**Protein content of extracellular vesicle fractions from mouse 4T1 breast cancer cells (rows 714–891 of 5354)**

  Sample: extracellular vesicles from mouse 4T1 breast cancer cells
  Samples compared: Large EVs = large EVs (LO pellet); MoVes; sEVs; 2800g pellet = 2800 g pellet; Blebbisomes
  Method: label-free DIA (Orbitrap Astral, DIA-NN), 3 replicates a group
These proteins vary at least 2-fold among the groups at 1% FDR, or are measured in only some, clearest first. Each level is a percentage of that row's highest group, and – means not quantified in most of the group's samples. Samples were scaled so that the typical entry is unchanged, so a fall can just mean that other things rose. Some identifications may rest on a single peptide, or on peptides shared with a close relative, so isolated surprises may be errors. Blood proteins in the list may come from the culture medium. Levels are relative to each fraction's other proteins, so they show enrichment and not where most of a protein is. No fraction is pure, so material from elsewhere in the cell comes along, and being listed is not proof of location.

| Gene | Name | Large EVs | MoVes | sEVs | 2800g pellet | Blebbisomes |
| --- | --- | --- | --- | --- | --- | --- |
| Eif2s2 | Eukaryotic translation initiation factor 2 subunit 2 | 69 | 6 | 32 | 100 | 50 |
| Ndufa7 | NADH dehydrogenase [ubiquinone] 1 alpha subcomplex subunit 7 | 13 | 100 | 2 | 76 | 66 |
| Tmem258 | Dolichyl-diphosphooligosaccharide--protein glycosyltransferase subunit TMEM258 | 33 | 98 | 2 | 100 | 97 |
| Slc11a1 | Natural resistance-associated macrophage protein 1 | 30 | 43 | 100 | 4 | 4 |
| Gpnmb | Transmembrane glycoprotein NMB | 2 | 9 | 50 | 4 | 100 |
| Sil1 | Nucleotide exchange factor SIL1 | 11 | 100 | 4 | 28 | 18 |
| Cct2 | T-complex protein 1 subunit beta | 86 | 5 | 95 | 100 | 38 |
| Ppox | Protoporphyrinogen oxidase | 11 | 24 | 2 | 24 | 100 |
| Dhx15 | ATP-dependent RNA helicase DHX15 | 83 | 6 | 100 | 46 | 42 |
| Coq7 | NADPH-dependent 3-demethoxyubiquinone 3-hydroxylase, mitochondrial | 15 | 48 | 1 | 81 | 100 |
| Psmd6 | 26S proteasome non-ATPase regulatory subunit 6 | 52 | 8 | 57 | 100 | 39 |
| Tubb5 | Tubulin beta-5 chain | 92 | 6 | 68 | 42 | 100 |
| Pdhx | Pyruvate dehydrogenase protein X component, mitochondrial | 17 | 97 | 3 | 58 | 100 |
| Ak4 | Adenylate kinase 4, mitochondrial | 12 | 22 | 3 | 19 | 100 |
| Nup93 | Nuclear pore complex protein Nup93 | 32 | 8 | 21 | 100 | 33 |
| Alpl | Alkaline phosphatase, tissue-nonspecific isozyme | 79 | 11 | 100 | 46 | 6 |
| Emc4 | ER membrane protein complex subunit 4 | 16 | 14 | 3 | 100 | 95 |
| Ctsb | Cathepsin B | 8 | 100 | 10 | 20 | 43 |
| Gpc1 | Glypican-1 | 12 | 13 | 100 | 20 | 7 |
| Mtpap | Poly(A) RNA polymerase, mitochondrial | 11 | 89 | 4 | 38 | 100 |
| Mrps27 | Small ribosomal subunit protein mS27 | 5 | 100 | <1 | 16 | 45 |
| Eprs1 | Bifunctional glutamate/proline--tRNA ligase | 100 | 8 | 89 | 80 | 34 |
| Itga8 | Integrin alpha-8 | 2 | – | 100 | 3 | 8 |
| Srgap2 | SLIT-ROBO Rho GTPase-activating protein 2 | 18 | 20 | 100 | 6 | 11 |
| Tmeff1 | Tomoregulin-1 | 4 | 20 | 100 | 4 | 5 |
| Cox5b | Cytochrome c oxidase subunit 5B, mitochondrial | 17 | 100 | 2 | 97 | 91 |
| Hsd17b8 | (3R)-3-hydroxyacyl-CoA dehydrogenase | 25 | 18 | 4 | 67 | 100 |
| Nit2 | Omega-amidase NIT2 | 17 | 100 | 7 | 21 | 25 |
| Lrrc59 | Leucine-rich repeat-containing protein 59 | 38 | 11 | 4 | 100 | 44 |
| Flnb | Filamin-B | 18 | 100 | 10 | 17 | 68 |
| Ikbip | Inhibitor of nuclear factor kappa-B kinase-interacting protein | 22 | 86 | 4 | 100 | 59 |
| Lpcat1 | Lysophosphatidylcholine acyltransferase 1 | 23 | 24 | 5 | 100 | 40 |
| Rida | 2-iminobutanoate/2-iminopropanoate deaminase | 11 | 100 | 5 | 12 | 13 |
| Nptn | Neuroplastin | 14 | 100 | 6 | 19 | 12 |
| Pol | Retrovirus-related Pol polyprotein | 42 | 22 | 100 | 5 | 6 |
| Mrps24 | Small ribosomal subunit protein uS3m | 5 | 100 | 21 | 12 | 60 |
| Gipc1 | PDZ domain-containing protein GIPC1 | 25 | 45 | 100 | 5 | 31 |
| Actn1 | Alpha-actinin-1 | 91 | 100 | 9 | 80 | 93 |
| Thbs1 | Thrombospondin-1 | 16 | 29 | 100 | 39 | 10 |
| Jagn1 | Protein jagunal homolog 1 | 32 | 91 | 3 | 100 | 81 |
| Cpd | Carboxypeptidase D | 15 | 100 | 9 | 40 | 17 |
| Cnpy3 | Protein canopy homolog 3 | 7 | 100 | 3 | 18 | 28 |
| Gba1 | Lysosomal acid glucosylceramidase | 13 | 100 | 7 | 41 | 40 |
| Ehd4 | EH domain-containing protein 4 | 23 | 13 | 100 | 9 | 11 |
| Smurf2 | E3 ubiquitin-protein ligase SMURF2 | 8 | 16 | 100 | 3 | 18 |
| Atl3 | Atlastin-3 | 59 | 6 | 22 | 100 | 61 |
| Extl2 | Exostosin-like 2 | 6 | 100 | 8 | 23 | 8 |
| Actb | Actin, cytoplasmic 1 | 23 | 19 | 9 | 14 | 100 |
| Tmco1 | Calcium load-activated calcium channel | 30 | 21 | 2 | 86 | 100 |
| Sorl1 | Sortilin-related receptor | 10 | 100 | 13 | 41 | 7 |
| Fut8 | Alpha-(1,6)-fucosyltransferase | 15 | 100 | 9 | 66 | 11 |
| Scamp4 | Secretory carrier-associated membrane protein 4 | 47 | 4 | 32 | 100 | 42 |
| Mrpl43 | Large ribosomal subunit protein mL43 | 4 | 100 | 8 | 13 | 59 |
| Eif3f | Eukaryotic translation initiation factor 3 subunit F | 52 | 2 | 35 | 100 | 31 |
| Tmx1 | Thioredoxin-related transmembrane protein 1 | 21 | 100 | 6 | 77 | 39 |
| Aldh3a2 | Aldehyde dehydrogenase family 3 member A2 | 41 | 100 | 6 | 98 | 49 |
| Pcbd2 | Pterin-4-alpha-carbinolamine dehydratase 2 | 9 | 100 | 3 | 35 | 59 |
| Rps15a | Small ribosomal subunit protein uS8 | 81 | 4 | 82 | 100 | 64 |
| Lsr | Lipolysis-stimulated lipoprotein receptor | 9 | 17 | 100 | 6 | 8 |
| Rars1 | Arginine--tRNA ligase, cytoplasmic | 100 | 10 | 52 | 92 | 40 |
| Ndufs6 | NADH dehydrogenase [ubiquinone] iron-sulfur protein 6, mitochondrial | 5 | 100 | – | 28 | 46 |
| Anp32e | Acidic leucine-rich nuclear phosphoprotein 32 family member E | 57 | 4 | 100 | 22 | 34 |
| Ccdc167 | Coiled-coil domain-containing protein 167 | 20 | 70 | 3 | 93 | 100 |
| Eif3h | Eukaryotic translation initiation factor 3 subunit H | 48 | 2 | 27 | 100 | 20 |
| Mtres1 | Mitochondrial transcription rescue factor 1 | 4 | 100 | – | 18 | 47 |
| Sec61b | Protein transport protein Sec61 subunit beta | 28 | 39 | 2 | 100 | 50 |
| Khsrp | Far upstream element-binding protein 2 | 100 | 4 | 88 | 76 | 52 |
| Tspan5 | Tetraspanin-5 | 1 | 7 | 100 | – | 1 |
| Grin3b | Glutamate receptor ionotropic, NMDA 3B | 5 | 100 | – | 30 | 44 |
| Tars2 | Threonine--tRNA ligase, mitochondrial | 12 | 100 | 2 | 37 | 85 |
| Endod1 | Endonuclease domain-containing 1 protein | 33 | 93 | 8 | 100 | 45 |
| Farsa | Phenylalanine--tRNA ligase alpha subunit | 65 | 5 | 63 | 100 | 26 |
| Bcs1l | Mitochondrial chaperone BCS1 | 7 | 100 | – | 37 | 45 |
| Cpt1a | Carnitine O-palmitoyltransferase 1, liver isoform | 21 | 27 | 4 | 100 | 75 |
| Mrps7 | Small ribosomal subunit protein uS7m | 5 | 100 | – | 18 | 69 |
| Tacstd2 | Tumor-associated calcium signal transducer 2 | 8 | 100 | 18 | 9 | 14 |
| Ndufab1 | Acyl carrier protein, mitochondrial | 4 | 100 | – | 19 | 31 |
| Plau | Urokinase-type plasminogen activator | 19 | 36 | 100 | 38 | 8 |
| Macroh2a1 | Core histone macro-H2A.1 | 27 | 4 | 100 | 26 | 20 |
| Selenot | Thioredoxin reductase-like selenoprotein T | 31 | 93 | 4 | 87 | 100 |
| Anxa4 | Annexin A4 | 91 | 14 | 95 | 100 | 12 |
| Mrps31 | Small ribosomal subunit protein mS31 | 5 | 100 | 6 | 12 | 75 |
| Tuba4a | Tubulin alpha-4A chain | 100 | 6 | 72 | 39 | 65 |
| Tom1l1 | TOM1-like protein 1 | 14 | 16 | 100 | 6 | 8 |
| Mrps33 | Small ribosomal subunit protein mS33 | 5 | 100 | – | 22 | 81 |
| Noa1 | Nitric oxide-associated protein 1 | 4 | 44 | 2 | 7 | 100 |
| Serinc2 | Serine incorporator 2 | 12 | 24 | 100 | 7 | 6 |
| Cisd2 | CDGSH iron-sulfur domain-containing protein 2 | 35 | 57 | 5 | 100 | 84 |
| Dnm1l | Dynamin-1-like protein | 100 | 8 | 47 | 75 | 46 |
| Hnrnpu | Heterogeneous nuclear ribonucleoprotein U | 76 | 2 | 100 | 51 | 27 |
| Hacd3 | Very-long-chain (3R)-3-hydroxyacyl-CoA dehydratase 3 | 47 | 72 | 6 | 100 | 91 |
| Slc25a17 | Peroxisomal membrane protein PMP34 | 31 | 7 | 2 | 100 | 55 |
| Hsd3b7 | 3 beta-hydroxysteroid dehydrogenase type 7 | 36 | 51 | 3 | 100 | 23 |
| Cyp20a1 | Cytochrome P450 20A1 | 21 | 52 | 9 | 75 | 100 |
| Mrpl58 | Large ribosomal subunit protein mL62 | 5 | 100 | – | 20 | 65 |
| Rpl21 | Large ribosomal subunit protein eL21 | 65 | 3 | 100 | 88 | 9 |
| Nucb1 | Nucleobindin-1 | 17 | 100 | 9 | 68 | 16 |
| Mrps6 | Small ribosomal subunit protein bS6m | 7 | 100 | – | 20 | 83 |
| Col4a1 | Collagen alpha-1(IV) chain | 19 | 100 | 8 | 6 | 12 |
| Chmp4b | Charged multivesicular body protein 4b | 16 | 23 | 100 | 7 | 11 |
| Lama5 | Laminin subunit alpha-5 | 11 | 97 | 100 | 21 | 16 |
| Tmed10 | Transmembrane emp24 domain-containing protein 10 | 27 | 88 | 10 | 100 | 36 |
| Tmem79 | Transmembrane protein 79 | 5 | 26 | 100 | 4 | 11 |
| Man1a1 | Mannosyl-oligosaccharide 1,2-alpha-mannosidase IA | 7 | 100 | 6 | 32 | 4 |
| Mrpl38 | Large ribosomal subunit protein mL38 | 4 | 100 | 12 | 18 | 56 |
| Atp6v0d1 | V-type proton ATPase subunit d 1 | 27 | 100 | 10 | 47 | 47 |
| Mrps11 | Small ribosomal subunit protein uS11m | 6 | 100 | – | 17 | 55 |
| Sptan1 | Spectrin alpha chain, non-erythrocytic 1 | 100 | 52 | 10 | 92 | 74 |
| Eogt | EGF domain-specific O-linked N-acetylglucosamine transferase | 7 | 100 | 3 | 13 | 15 |
| Ctbs | Di-N-acetylchitobiase | 4 | 100 | 2 | 11 | 7 |
| Glmp | Glycosylated lysosomal membrane protein | 6 | 100 | 11 | 16 | 15 |
| Elac2 | Zinc phosphodiesterase ELAC protein 2 | 27 | 100 | 7 | 51 | 91 |
| Itpr3 | Inositol 1,4,5-trisphosphate-gated calcium channel ITPR3 | 48 | 15 | 9 | 100 | 92 |
| Hspa13 | Heat shock 70 kDa protein 13 | 10 | 100 | 21 | 17 | 24 |
| Ddx5 | Probable ATP-dependent RNA helicase DDX5 | 90 | 7 | 100 | 54 | 77 |
| Mterf3 | Transcription termination factor 3, mitochondrial | 3 | 100 | – | 9 | 55 |
| Lamc1 | Laminin subunit gamma-1 | 11 | 100 | 94 | 22 | 18 |
| Ccbe1 | Collagen and calcium-binding EGF domain-containing protein 1 | 3 | 28 | 100 | 8 | 8 |
| Chchd1 | Small ribosomal subunit protein mS37 | 3 | 100 | – | 20 | 36 |
| Cisd1 | CDGSH iron-sulfur domain-containing protein 1 | 23 | 15 | 2 | 100 | 47 |
| Tpm4 | Tropomyosin alpha-4 chain | 100 | 85 | 9 | 92 | 85 |
| Tuba1c | Tubulin alpha-1C chain | 100 | 9 | 70 | 50 | 94 |
| Fubp1 | Far upstream element-binding protein 1 | 100 | 4 | 38 | 62 | 30 |
| Tmed4 | Transmembrane emp24 domain-containing protein 4 | 27 | 62 | 9 | 100 | 27 |
| Sqor | Sulfide:quinone oxidoreductase, mitochondrial | 5 | 28 | – | 6 | 100 |
| Pc | Pyruvate carboxylase, mitochondrial | 2 | 3 | – | 4 | 100 |
| Ifi30 | Gamma-interferon-inducible lysosomal thiol reductase | 5 | 100 | 5 | 14 | 35 |
| Psmd12 | 26S proteasome non-ATPase regulatory subunit 12 | 73 | 8 | 100 | 52 | 48 |
| Srsf6 | Serine/arginine-rich splicing factor 6 | 22 | 4 | 100 | 19 | 28 |
| Tm9sf2 | Transmembrane 9 superfamily member 2 | 9 | 100 | 13 | 45 | 18 |
| Rpl9 | Large ribosomal subunit protein uL6 | 93 | 3 | 100 | 91 | 27 |
| Iscu | Iron-sulfur cluster assembly enzyme ISCU | 11 | 100 | 3 | 29 | 92 |
| Tubb6 | Tubulin beta-6 chain | 100 | 7 | 78 | 44 | 85 |
| Esyt1 | Extended synaptotagmin-1 | 47 | 6 | 12 | 100 | 32 |
| Pam16 | Mitochondrial import inner membrane translocase subunit TIM16 | 8 | 100 | 2 | 51 | 53 |
| Eef1d | Elongation factor 1-delta | 65 | 9 | 28 | 100 | 33 |
| Prmt1 | Protein arginine N-methyltransferase 1 | 68 | 8 | 100 | 60 | 40 |
| Agrn | Agrin | 9 | 65 | 100 | 17 | 12 |
| Dync1li1 | Cytoplasmic dynein 1 light intermediate chain 1 | 97 | 7 | 72 | 100 | 61 |
| Dpagt1 | UDP-N-acetylglucosamine--dolichyl-phosphate N-acetylglucosaminephosphotransferase | 24 | 87 | 3 | 100 | 34 |
| Myh9 | Myosin-9 | 100 | 11 | 20 | 69 | 72 |
| Tubb4a | Tubulin beta-4A chain | 100 | 6 | 82 | 52 | 83 |
| Sec23ip | SEC23-interacting protein | 75 | 6 | 48 | 100 | 35 |
| Ptcd2 | Pentatricopeptide repeat-containing protein 2, mitochondrial | 5 | 100 | 3 | 5 | 63 |
| Plod3 | Multifunctional procollagen lysine hydroxylase and glycosyltransferase LH3 | 10 | 100 | 10 | 17 | 33 |
| Mrpl13 | Large ribosomal subunit protein uL13m | 7 | 66 | 3 | 15 | 100 |
| Fundc2 | FUN14 domain-containing protein 2 | 18 | 12 | 3 | 77 | 100 |
| Psmd2 | 26S proteasome non-ATPase regulatory subunit 2 | 78 | 9 | 100 | 60 | 66 |
| Tmem231 | Transmembrane protein 231 | 33 | 100 | 3 | 95 | 38 |
| Tfrc | Transferrin receptor protein 1 | 45 | 100 | 11 | 82 | 46 |
| Mrpl3 | Large ribosomal subunit protein uL3m | 4 | 100 | – | 16 | 76 |
| Lrp1b | Low-density lipoprotein receptor-related protein 1B | 22 | <1 | 100 | 35 | 24 |
| Gja1 | Gap junction alpha-1 protein | 15 | 29 | 100 | 7 | 22 |
| Ptrh2 | Peptidyl-tRNA hydrolase 2, mitochondrial | 21 | 11 | 4 | 100 | 70 |
| Psmd1 | 26S proteasome non-ATPase regulatory subunit 1 | 60 | 8 | 67 | 100 | 59 |
| Timm22 | Mitochondrial import inner membrane translocase subunit Tim22 | 11 | 36 | 3 | 79 | 100 |
| Itga1 | Integrin alpha-1 | 35 | 23 | 100 | 53 | 7 |
| Slc25a33 | Solute carrier family 25 member 33 | 6 | 78 | 3 | 16 | 100 |
| Qrsl1 | Glutamyl-tRNA(Gln) amidotransferase subunit A, mitochondrial | 5 | 100 | – | 8 | 70 |
| Rnf213 | E3 ubiquitin-protein ligase RNF213 | 46 | 7 | 100 | 23 | 34 |
| Flot1 | Flotillin-1 | 60 | 8 | 37 | 100 | 26 |
| Tubg1 | Tubulin gamma-1 chain | 65 | 4 | 68 | 100 | 32 |
| Sumf1 | Formylglycine-generating enzyme | 11 | 100 | 3 | 22 | 29 |
| Mrpl49 | Large ribosomal subunit protein mL49 | 6 | 100 | – | 18 | 98 |
| Mrpl10 | Large ribosomal subunit protein uL10m | 6 | 100 | – | 16 | 74 |
| Abhd10 | Palmitoyl-protein thioesterase ABHD10, mitochondrial | 5 | 100 | – | 19 | 45 |
| Ptdss2 | Phosphatidylserine synthase 2 | 18 | 73 | 5 | 50 | 100 |
| Degs1 | Sphingolipid delta(4)-desaturase DES1 | 27 | 58 | 5 | 70 | 100 |
| Sec62 | Translocation protein SEC62 | 29 | 46 | 6 | 84 | 100 |
| Selenof | Selenoprotein F | 11 | 100 | 4 | 30 | 30 |
| Idh1 | Isocitrate dehydrogenase [NADP] cytoplasmic | 89 | 9 | 50 | 100 | 23 |
| Colgalt1 | Procollagen galactosyltransferase 1 | 12 | 100 | 10 | 14 | 32 |
| Ero1b | ERO1-like protein beta | 9 | 100 | 5 | 20 | 17 |
| Tgm2 | Protein-glutamine gamma-glutamyltransferase 2 | 100 | 8 | 29 | 50 | 17 |
| Rpl38 | Large ribosomal subunit protein eL38 | 100 | 7 | 38 | 98 | 39 |
| Tmed9 | Transmembrane emp24 domain-containing protein 9 | 28 | 91 | 9 | 100 | 43 |
| Pus1 | Pseudouridylate synthase 1 homolog | 9 | 100 | 8 | 8 | 57 |
| Rbmxl1 | RNA binding motif protein, X-linked-like-1 | 100 | 6 | 30 | 81 | 41 |